Title: Plasma metabolites in wild-type and mdx mice with and without mild scruff stress (Mus musculus, reversed-phase negative mode)

Mice lacking dystrophin (mdx) model Duchenne muscular dystrophy and respond abnormally to mild physiological stress. Adult male wild-type and mdx mice were either killed at once or given 30 seconds of scruff handling between two 30-minute open-field sessions before euthanasia. Plasma from cardiac-puncture blood was profiled with a targeted panel of stress-related metabolites, including amino-acid catabolites, fatty acids and lipid mediators.

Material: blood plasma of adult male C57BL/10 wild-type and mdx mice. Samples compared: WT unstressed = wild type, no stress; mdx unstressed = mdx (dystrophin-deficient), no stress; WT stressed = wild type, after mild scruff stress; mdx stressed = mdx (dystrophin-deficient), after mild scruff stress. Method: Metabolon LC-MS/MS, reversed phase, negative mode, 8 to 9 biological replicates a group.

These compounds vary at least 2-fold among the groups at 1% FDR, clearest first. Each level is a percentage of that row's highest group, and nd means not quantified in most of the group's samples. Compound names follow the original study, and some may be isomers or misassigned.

* Anserine: WT unstressed = 4, mdx unstressed = 18, WT stressed = 3, mdx stressed = 100
* 3-Methyl-2-oxopentanoic acid: WT unstressed = 25, mdx unstressed = 35, WT stressed = 47, mdx stressed = 100
* 4-Pyridoxic acid: WT unstressed = 24, mdx unstressed = 100, WT stressed = 28, mdx stressed = 56
* Inosine: WT unstressed = 27, mdx unstressed = 43, WT stressed = 21, mdx stressed = 100
* Linoleic acid: WT unstressed = 100, mdx unstressed = 31, WT stressed = 76, mdx stressed = 68
* 4-Methyl-2-oxopentanoic acid: WT unstressed = 35, mdx unstressed = 33, WT stressed = 44, mdx stressed = 100
* 2-Hydroxy-3-methylvaleric acid: WT unstressed = 46, mdx unstressed = 100, WT stressed = 55, mdx stressed = 92
* Linoleoyl ethanolamide: WT unstressed = 38, mdx unstressed = 33, WT stressed = 43, mdx stressed = 100
* 3-Methylhistidine: WT unstressed = 38, mdx unstressed = 70, WT stressed = 37, mdx stressed = 100
* cAMP: WT unstressed = 100, mdx unstressed = 36, WT stressed = 84, mdx stressed = 59
* 2-Hydroxyisocaproic acid: WT unstressed = 53, mdx unstressed = 75, WT stressed = 48, mdx stressed = 100

Anserine, a methylated histidine dipeptide found in skeletal muscle, and 3-methylhistidine, a product of myofibrillar protein breakdown, are highest in stressed mdx plasma and somewhat raised in unstressed mdx mice. The branched-chain keto acids 3-methyl-2-oxopentanoate and 4-methyl-2-oxopentanoate also peak in stressed mdx mice, consistent with increased amino-acid catabolism. Linoleic acid and cAMP are highest in unstressed wild-type plasma.